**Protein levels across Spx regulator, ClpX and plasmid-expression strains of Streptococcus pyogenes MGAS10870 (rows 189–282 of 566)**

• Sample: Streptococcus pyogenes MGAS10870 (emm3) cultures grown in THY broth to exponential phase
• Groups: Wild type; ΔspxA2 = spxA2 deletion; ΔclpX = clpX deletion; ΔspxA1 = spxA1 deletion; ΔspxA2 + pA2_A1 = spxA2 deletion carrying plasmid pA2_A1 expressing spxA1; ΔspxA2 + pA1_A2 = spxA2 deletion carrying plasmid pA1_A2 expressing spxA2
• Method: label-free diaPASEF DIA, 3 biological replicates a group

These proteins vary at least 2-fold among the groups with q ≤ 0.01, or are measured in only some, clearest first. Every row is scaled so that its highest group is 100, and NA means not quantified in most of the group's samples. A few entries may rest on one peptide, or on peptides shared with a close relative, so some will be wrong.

• Large ribosomal subunit protein uL11 (rplK)	Wild type = 28, ΔspxA2 = 43, ΔclpX = 32, ΔspxA1 = 43, ΔspxA2 + pA2_A1 = 100, ΔspxA2 + pA1_A2 = 41
• HTH cro/C1-type domain-containing protein (SpyM3_1820)	Wild type = 100, ΔspxA2 = 44, ΔclpX = 19, ΔspxA1 = 17, ΔspxA2 + pA2_A1 = 63, ΔspxA2 + pA1_A2 = 26
• Siphovirus-type tail component RIFT-related domain-containing protein (SpyM3_1420)	Wild type = 28, ΔspxA2 = 31, ΔclpX = 100, ΔspxA1 = 55, ΔspxA2 + pA2_A1 = 25, ΔspxA2 + pA1_A2 = 66
• Glucokinase (glcK)	Wild type = 83, ΔspxA2 = 97, ΔclpX = 31, ΔspxA1 = 60, ΔspxA2 + pA2_A1 = 78, ΔspxA2 + pA1_A2 = 100
• Small ribosomal subunit protein bS20 (rpsT)	Wild type = 22, ΔspxA2 = 35, ΔclpX = 36, ΔspxA1 = 42, ΔspxA2 + pA2_A1 = 100, ΔspxA2 + pA1_A2 = 58
• Capsid and scaffold protein (SpyM3_1430)	Wild type = 21, ΔspxA2 = 26, ΔclpX = 100, ΔspxA1 = 67, ΔspxA2 + pA2_A1 = 45, ΔspxA2 + pA1_A2 = 49
• Putative cell-cycle regulation histidine triad (HIT) protein (hit)	Wild type = 55, ΔspxA2 = 35, ΔclpX = 100, ΔspxA1 = 75, ΔspxA2 + pA2_A1 = 76, ΔspxA2 + pA1_A2 = 29
• C5a peptidase (scpA)	Wild type = 74, ΔspxA2 = 49, ΔclpX = 35, ΔspxA1 = 21, ΔspxA2 + pA2_A1 = 47, ΔspxA2 + pA1_A2 = 100
• Cytoplasmic protein (SpyM3_1277)	Wild type = 30, ΔspxA2 = 42, ΔclpX = 33, ΔspxA1 = 56, ΔspxA2 + pA2_A1 = 100, ΔspxA2 + pA1_A2 = 42
• Biotin carboxyl carrier protein of acetyl-CoA carboxylase (accB)	Wild type = 25, ΔspxA2 = 45, ΔclpX = 47, ΔspxA1 = 54, ΔspxA2 + pA2_A1 = 100, ΔspxA2 + pA1_A2 = 16
• Putative transcriptional regulator (MarR family) (SpyM3_1686)	Wild type = 54, ΔspxA2 = 35, ΔclpX = 99, ΔspxA1 = 100, ΔspxA2 + pA2_A1 = 30, ΔspxA2 + pA1_A2 = 31
• Putative nucleoside transporter (nupC)	Wild type = 67, ΔspxA2 = 86, ΔclpX = 19, ΔspxA1 = 54, ΔspxA2 + pA2_A1 = 77, ΔspxA2 + pA1_A2 = 100
• DUF3013 family protein (SpyM3_1711)	Wild type = 13, ΔspxA2 = 100, ΔclpX = 62, ΔspxA1 = 75, ΔspxA2 + pA2_A1 = 97, ΔspxA2 + pA1_A2 = 80
• UPF0371 protein SpyM3_1021 (SpyM3_1021)	Wild type = 47, ΔspxA2 = 100, ΔclpX = 27, ΔspxA1 = 58, ΔspxA2 + pA2_A1 = 78, ΔspxA2 + pA1_A2 = 78
• Putative transcriptional regulatory protein (SpyM3_1602)	Wild type = 59, ΔspxA2 = 88, ΔclpX = 28, ΔspxA1 = 69, ΔspxA2 + pA2_A1 = 100, ΔspxA2 + pA1_A2 = 61
• Putative GTP pyrophosphokinase (SpyM3_0784)	Wild type = 43, ΔspxA2 = 48, ΔclpX = 100, ΔspxA1 = 76, ΔspxA2 + pA2_A1 = 59, ΔspxA2 + pA1_A2 = 37
• ATP-dependent helicase/deoxyribonuclease subunit B (rexB)	Wild type = 57, ΔspxA2 = 34, ΔclpX = 100, ΔspxA1 = 68, ΔspxA2 + pA2_A1 = 32, ΔspxA2 + pA1_A2 = 28
• Uracil-DNA glycosylase-like domain-containing protein (SpyM3_0334)	Wild type = 89, ΔspxA2 = 37, ΔclpX = 100, ΔspxA1 = 63, ΔspxA2 + pA2_A1 = 26, ΔspxA2 + pA1_A2 = 42
• Phosphoenolpyruvate carboxylase (ppc)	Wild type = 43, ΔspxA2 = 35, ΔclpX = 100, ΔspxA1 = 36, ΔspxA2 + pA2_A1 = 27, ΔspxA2 + pA1_A2 = 47
• Methionine--tRNA ligase (metG)	Wild type = 69, ΔspxA2 = 100, ΔclpX = 34, ΔspxA1 = 66, ΔspxA2 + pA2_A1 = 87, ΔspxA2 + pA1_A2 = 79
• tRNA (guanine-N(7)-)-methyltransferase (trmB)	Wild type = 75, ΔspxA2 = 100, ΔclpX = 24, ΔspxA1 = 78, ΔspxA2 + pA2_A1 = 86, ΔspxA2 + pA1_A2 = 76
• Putative ATP-dependent protease (clpE)	Wild type = 65, ΔspxA2 = 30, ΔclpX = 100, ΔspxA1 = 55, ΔspxA2 + pA2_A1 = 34, ΔspxA2 + pA1_A2 = 37
• Sulfatase N-terminal domain-containing protein (SpyM3_0541)	Wild type = 100, ΔspxA2 = 30, ΔclpX = 98, ΔspxA1 = 64, ΔspxA2 + pA2_A1 = 38, ΔspxA2 + pA1_A2 = 56
• Putative major capsid/head protein-phage-associated (SpyM3_1225)	Wild type = 53, ΔspxA2 = 25, ΔclpX = 26, ΔspxA1 = 100, ΔspxA2 + pA2_A1 = 37, ΔspxA2 + pA1_A2 = 52
• Tagatose-6-phosphate kinase (lacC)	Wild type = 31, ΔspxA2 = 69, ΔclpX = 35, ΔspxA1 = 30, ΔspxA2 + pA2_A1 = 76, ΔspxA2 + pA1_A2 = 100
• Putative acetyl transferase (SpyM3_1031)	Wild type = 26, ΔspxA2 = 100, ΔclpX = 21, ΔspxA1 = 42, ΔspxA2 + pA2_A1 = 43, ΔspxA2 + pA1_A2 = 54
• Uncharacterized protein (SpyM3_0531)	Wild type = 24, ΔspxA2 = 21, ΔclpX = 91, ΔspxA1 = 28, ΔspxA2 + pA2_A1 = 48, ΔspxA2 + pA1_A2 = 100
• asparaginase (asnB)	Wild type = 74, ΔspxA2 = 100, ΔclpX = 26, ΔspxA1 = 67, ΔspxA2 + pA2_A1 = 87, ΔspxA2 + pA1_A2 = 84
• Glucose-1-phosphate thymidylyltransferase (rmlA)	Wild type = 43, ΔspxA2 = 39, ΔclpX = 100, ΔspxA1 = 69, ΔspxA2 + pA2_A1 = 34, ΔspxA2 + pA1_A2 = 38
• N-acetylglucosamine-6-phosphate deacetylase (nagA)	Wild type = 38, ΔspxA2 = 100, ΔclpX = 40, ΔspxA1 = 46, ΔspxA2 + pA2_A1 = 70, ΔspxA2 + pA1_A2 = 84
• Phage protein (SpyM3_1415)	Wild type = 42, ΔspxA2 = 21, ΔclpX = 100, ΔspxA1 = 26, ΔspxA2 + pA2_A1 = 21, ΔspxA2 + pA1_A2 = 73
• Putative ribosomal protein S1-like DNA-binding protein (SpyM3_0628)	Wild type = 35, ΔspxA2 = 44, ΔclpX = 35, ΔspxA1 = 63, ΔspxA2 + pA2_A1 = 100, ΔspxA2 + pA1_A2 = 47
• Putative peroxide resistance protein (dpr)	Wild type = 51, ΔspxA2 = 27, ΔclpX = 100, ΔspxA1 = 35, ΔspxA2 + pA2_A1 = 81, ΔspxA2 + pA1_A2 = 44
• Putative competence-damage inducible protein (cinA)	Wild type = 61, ΔspxA2 = 35, ΔclpX = 100, ΔspxA1 = 58, ΔspxA2 + pA2_A1 = 29, ΔspxA2 + pA1_A2 = 34
• Putative major tail shaft protein-phage-associated (SpyM3_1220)	Wild type = 99, ΔspxA2 = 53, ΔclpX = 52, ΔspxA1 = 100, ΔspxA2 + pA2_A1 = 21, ΔspxA2 + pA1_A2 = 50
• Adenylate kinase (adk)	Wild type = 34, ΔspxA2 = 43, ΔclpX = 24, ΔspxA1 = 47, ΔspxA2 + pA2_A1 = 100, ΔspxA2 + pA1_A2 = 29
• YopX protein domain-containing protein (SpyM3_1243)	Wild type = 100, ΔspxA2 = 28, ΔclpX = 23, ΔspxA1 = 11, ΔspxA2 + pA2_A1 = 10, ΔspxA2 + pA1_A2 = 29
• Co-chaperonin GroES (groES)	Wild type = 40, ΔspxA2 = 52, ΔclpX = 35, ΔspxA1 = 44, ΔspxA2 + pA2_A1 = 100, ΔspxA2 + pA1_A2 = 38
• Putative chorismate mutase (aroA.2)	Wild type = 43, ΔspxA2 = 88, ΔclpX = 35, ΔspxA1 = 59, ΔspxA2 + pA2_A1 = 70, ΔspxA2 + pA1_A2 = 100
• Glutaredoxin-like protein NrdH (nrdH)	Wild type = 18, ΔspxA2 = 13, ΔclpX = 100, ΔspxA1 = 31, ΔspxA2 + pA2_A1 = 49, ΔspxA2 + pA1_A2 = 17
• Large ribosomal subunit protein uL16 (rplP)	Wild type = 27, ΔspxA2 = 40, ΔclpX = 34, ΔspxA1 = 69, ΔspxA2 + pA2_A1 = 100, ΔspxA2 + pA1_A2 = 30
• Putative DNA primase/helicase-phage-associated (SpyM3_1442)	Wild type = 63, ΔspxA2 = 23, ΔclpX = 100, ΔspxA1 = 40, ΔspxA2 + pA2_A1 = 37, ΔspxA2 + pA1_A2 = 66
• Glutamine synthetase (glnA)	Wild type = 34, ΔspxA2 = 75, ΔclpX = 34, ΔspxA1 = 65, ΔspxA2 + pA2_A1 = 100, ΔspxA2 + pA1_A2 = 57
• Putative hydrolase (SpyM3_0475)	Wild type = 64, ΔspxA2 = 63, ΔclpX = 34, ΔspxA1 = 42, ΔspxA2 + pA2_A1 = 41, ΔspxA2 + pA1_A2 = 100
• Putative maltose operon transcriptional repressor (malR)	Wild type = 47, ΔspxA2 = 64, ΔclpX = 30, ΔspxA1 = 44, ΔspxA2 + pA2_A1 = 98, ΔspxA2 + pA1_A2 = 100
• Deoxyribodipyrimidine photo-lyase (phr)	Wild type = 72, ΔspxA2 = 42, ΔclpX = 100, ΔspxA1 = 71, ΔspxA2 + pA2_A1 = 38, ΔspxA2 + pA1_A2 = 36
• Immunogenic secreted protein (isp.1)	Wild type = 81, ΔspxA2 = 66, ΔclpX = 76, ΔspxA1 = 25, ΔspxA2 + pA2_A1 = 23, ΔspxA2 + pA1_A2 = 100
• DUF2179 domain-containing protein (SpyM3_1859)	Wild type = 68, ΔspxA2 = 100, ΔclpX = 30, ΔspxA1 = 52, ΔspxA2 + pA2_A1 = 95, ΔspxA2 + pA1_A2 = 89
• Fructokinase (scrK)	Wild type = 42, ΔspxA2 = 76, ΔclpX = 19, ΔspxA1 = 41, ΔspxA2 + pA2_A1 = 100, ΔspxA2 + pA1_A2 = 46
• Metallo-beta-lactamase domain-containing protein (SpyM3_0142)	Wild type = NA, ΔspxA2 = 100, ΔclpX = NA, ΔspxA1 = NA, ΔspxA2 + pA2_A1 = 20, ΔspxA2 + pA1_A2 = 71
• dihydrofolate reductase (dyr)	Wild type = 76, ΔspxA2 = 39, ΔclpX = 100, ΔspxA1 = 69, ΔspxA2 + pA2_A1 = 29, ΔspxA2 + pA1_A2 = 45
• [Citrate [pro-3S]-lyase] ligase (citC)	Wild type = 48, ΔspxA2 = 16, ΔclpX = 100, ΔspxA1 = 62, ΔspxA2 + pA2_A1 = 16, ΔspxA2 + pA1_A2 = 32
• Sugar-phosphatase (SpyM3_0436)	Wild type = 37, ΔspxA2 = 39, ΔclpX = 100, ΔspxA1 = 85, ΔspxA2 + pA2_A1 = 93, ΔspxA2 + pA1_A2 = 39
• Putative dTDP-4-keto-6-deoxyglucose-3,5-epimerase (rmlC)	Wild type = 55, ΔspxA2 = 37, ΔclpX = 100, ΔspxA1 = 53, ΔspxA2 + pA2_A1 = 53, ΔspxA2 + pA1_A2 = 29
• Putative repressor-phage-associated (SpyM3_1455)	Wild type = 18, ΔspxA2 = 21, ΔclpX = 26, ΔspxA1 = 18, ΔspxA2 + pA2_A1 = 100, ΔspxA2 + pA1_A2 = 41
• DegV domain-containing protein SpyM3_1667 (SpyM3_1667)	Wild type = 65, ΔspxA2 = 100, ΔclpX = 26, ΔspxA1 = 34, ΔspxA2 + pA2_A1 = 75, ΔspxA2 + pA1_A2 = 76
• Large ribosomal subunit protein uL6 (rplF)	Wild type = 36, ΔspxA2 = 65, ΔclpX = 44, ΔspxA1 = 71, ΔspxA2 + pA2_A1 = 100, ΔspxA2 + pA1_A2 = 58
• DUF7365 domain-containing protein (SpyM3_1414)	Wild type = NA, ΔspxA2 = 14, ΔclpX = 100, ΔspxA1 = 38, ΔspxA2 + pA2_A1 = 22, ΔspxA2 + pA1_A2 = 39
• Citrate lyase acyl carrier protein (citD)	Wild type = 52, ΔspxA2 = 100, ΔclpX = 27, ΔspxA1 = 25, ΔspxA2 + pA2_A1 = 46, ΔspxA2 + pA1_A2 = 53
• Putative tributyrin esterase (estA)	Wild type = 45, ΔspxA2 = 38, ΔclpX = 100, ΔspxA1 = 55, ΔspxA2 + pA2_A1 = 23, ΔspxA2 + pA1_A2 = 23
• dTDP-glucose 4,6-dehydratase (rmlB)	Wild type = 69, ΔspxA2 = 49, ΔclpX = 100, ΔspxA1 = 69, ΔspxA2 + pA2_A1 = 39, ΔspxA2 + pA1_A2 = 51
• DUF2142 domain-containing protein (SpyM3_0532)	Wild type = 77, ΔspxA2 = 40, ΔclpX = 100, ΔspxA1 = 58, ΔspxA2 + pA2_A1 = 37, ΔspxA2 + pA1_A2 = 53
• ArpU family transcriptional regulator (SpyM3_1330)	Wild type = 49, ΔspxA2 = 19, ΔclpX = 100, ΔspxA1 = 17, ΔspxA2 + pA2_A1 = 13, ΔspxA2 + pA1_A2 = NA
• DNA-directed RNA polymerase subunit omega (rpoZ)	Wild type = 32, ΔspxA2 = 32, ΔclpX = 37, ΔspxA1 = 46, ΔspxA2 + pA2_A1 = 100, ΔspxA2 + pA1_A2 = 63
• Alcohol dehydrogenase (adh1)	Wild type = 42, ΔspxA2 = 49, ΔclpX = 100, ΔspxA1 = 65, ΔspxA2 + pA2_A1 = 53, ΔspxA2 + pA1_A2 = 35
• Pyruvate formate-lyase-activating enzyme (pflC)	Wild type = 42, ΔspxA2 = 25, ΔclpX = 100, ΔspxA1 = 33, ΔspxA2 + pA2_A1 = 36, ΔspxA2 + pA1_A2 = 37
• Gp58-like domain-containing protein (SpyM3_1417)	Wild type = 62, ΔspxA2 = 15, ΔclpX = 100, ΔspxA1 = 45, ΔspxA2 + pA2_A1 = 32, ΔspxA2 + pA1_A2 = 68
• B3/B4 tRNA-binding domain-containing protein (SpyM3_1199)	Wild type = 46, ΔspxA2 = 35, ΔclpX = 100, ΔspxA1 = 43, ΔspxA2 + pA2_A1 = 40, ΔspxA2 + pA1_A2 = 37
• Phosphate acyltransferase (plsX)	Wild type = 62, ΔspxA2 = 44, ΔclpX = 100, ΔspxA1 = 88, ΔspxA2 + pA2_A1 = 42, ΔspxA2 + pA1_A2 = 35
• LysM domain-containing protein (SpyM3_0331)	Wild type = 100, ΔspxA2 = 62, ΔclpX = 55, ΔspxA1 = 27, ΔspxA2 + pA2_A1 = 41, ΔspxA2 + pA1_A2 = 90
• Phage protein (SpyM3_1206)	Wild type = 69, ΔspxA2 = 98, ΔclpX = 34, ΔspxA1 = 54, ΔspxA2 + pA2_A1 = 100, ΔspxA2 + pA1_A2 = 91
• Gram-positive cocci surface proteins LPxTG domain-containing protein (SpyM3_1150)	Wild type = 100, ΔspxA2 = 49, ΔclpX = 73, ΔspxA1 = 28, ΔspxA2 + pA2_A1 = 25, ΔspxA2 + pA1_A2 = 52
• UPF0337 protein SpyM3_0896 (SpyM3_0896)	Wild type = 89, ΔspxA2 = 31, ΔclpX = 100, ΔspxA1 = 25, ΔspxA2 + pA2_A1 = 54, ΔspxA2 + pA1_A2 = 78
• tRNA uridine 5-carboxymethylaminomethyl modification enzyme MnmG (mnmG)	Wild type = 76, ΔspxA2 = 77, ΔclpX = 34, ΔspxA1 = 76, ΔspxA2 + pA2_A1 = 99, ΔspxA2 + pA1_A2 = 100
• Putative ribosomal protein (SpyM3_1496)	Wild type = 47, ΔspxA2 = 44, ΔclpX = 28, ΔspxA1 = 20, ΔspxA2 + pA2_A1 = 29, ΔspxA2 + pA1_A2 = 100
• PhoH-like protein (phoH)	Wild type = 69, ΔspxA2 = 33, ΔclpX = 100, ΔspxA1 = 85, ΔspxA2 + pA2_A1 = 49, ΔspxA2 + pA1_A2 = 39
• Ribulose-phosphate 3-epimerase (rpe)	Wild type = 63, ΔspxA2 = 30, ΔclpX = 100, ΔspxA1 = 55, ΔspxA2 + pA2_A1 = 50, ΔspxA2 + pA1_A2 = 29
• Phage shock protein PspC N-terminal domain-containing protein (SpyM3_0411)	Wild type = 48, ΔspxA2 = 48, ΔclpX = 94, ΔspxA1 = 100, ΔspxA2 + pA2_A1 = 41, ΔspxA2 + pA1_A2 = 24
• Putative ABC transporter (ATP-binding protein) (SpyM3_0486)	Wild type = 73, ΔspxA2 = 100, ΔclpX = 28, ΔspxA1 = 42, ΔspxA2 + pA2_A1 = 56, ΔspxA2 + pA1_A2 = 87
• Putative Na/Pi cotransporter II-related protein (SpyM3_1476)	Wild type = 51, ΔspxA2 = 100, ΔclpX = 26, ΔspxA1 = 40, ΔspxA2 + pA2_A1 = 71, ΔspxA2 + pA1_A2 = 60
• Holliday junction resolvase RecU (recU)	Wild type = 51, ΔspxA2 = 57, ΔclpX = 25, ΔspxA1 = 53, ΔspxA2 + pA2_A1 = 100, ΔspxA2 + pA1_A2 = 54
• Streptolysin S associated protein (sagC)	Wild type = NA, ΔspxA2 = 50, ΔclpX = NA, ΔspxA1 = 18, ΔspxA2 + pA2_A1 = 35, ΔspxA2 + pA1_A2 = 100
• Putative secreted protein (SpyM3_0014)	Wild type = 100, ΔspxA2 = 43, ΔclpX = 97, ΔspxA1 = 33, ΔspxA2 + pA2_A1 = 30, ΔspxA2 + pA1_A2 = 54
• Hypoxanthine-guanine phosphoribosyltransferase (hpt)	Wild type = 57, ΔspxA2 = 100, ΔclpX = 32, ΔspxA1 = 63, ΔspxA2 + pA2_A1 = 83, ΔspxA2 + pA1_A2 = 91
• Putative tail protein-phage-associated (SpyM3_1421)	Wild type = 35, ΔspxA2 = 27, ΔclpX = 100, ΔspxA1 = 54, ΔspxA2 + pA2_A1 = 36, ΔspxA2 + pA1_A2 = 74
• Putative sugar ABC transporter (ATP-binding protein) (SpyM3_0867)	Wild type = 79, ΔspxA2 = 97, ΔclpX = 42, ΔspxA1 = 68, ΔspxA2 + pA2_A1 = 94, ΔspxA2 + pA1_A2 = 100
• Tail spike domain-containing protein (SpyM3_1419)	Wild type = 26, ΔspxA2 = 27, ΔclpX = 100, ΔspxA1 = 31, ΔspxA2 + pA2_A1 = 27, ΔspxA2 + pA1_A2 = 74
• Large ribosomal subunit protein uL10 (rplJ)	Wild type = 36, ΔspxA2 = 65, ΔclpX = 43, ΔspxA1 = 57, ΔspxA2 + pA2_A1 = 100, ΔspxA2 + pA1_A2 = 48
• Exotoxin type A-phage-associated (speA3)	Wild type = 100, ΔspxA2 = 44, ΔclpX = 21, ΔspxA1 = 22, ΔspxA2 + pA2_A1 = 32, ΔspxA2 + pA1_A2 = 27
• Phage protein (SpyM3_1211)	Wild type = 49, ΔspxA2 = 23, ΔclpX = 100, ΔspxA1 = 61, ΔspxA2 + pA2_A1 = 35, ΔspxA2 + pA1_A2 = 57
• Peptide methionine sulfoxide reductase MsrB (msrB)	Wild type = 52, ΔspxA2 = 53, ΔclpX = 39, ΔspxA1 = 22, ΔspxA2 + pA2_A1 = 91, ΔspxA2 + pA1_A2 = 100
• Putative regulatory protein (SpyM3_0113)	Wild type = 22, ΔspxA2 = 64, ΔclpX = 26, ΔspxA1 = 31, ΔspxA2 + pA2_A1 = 100, ΔspxA2 + pA1_A2 = 40
• Putative peptidoglycan hydrolase (SpyM3_0582)	Wild type = 91, ΔspxA2 = 90, ΔclpX = 89, ΔspxA1 = 27, ΔspxA2 + pA2_A1 = 16, ΔspxA2 + pA1_A2 = 100
• Putative minor capsid protein-phage-associated (SpyM3_1230)	Wild type = 64, ΔspxA2 = 49, ΔclpX = 24, ΔspxA1 = 100, ΔspxA2 + pA2_A1 = 23, ΔspxA2 + pA1_A2 = 66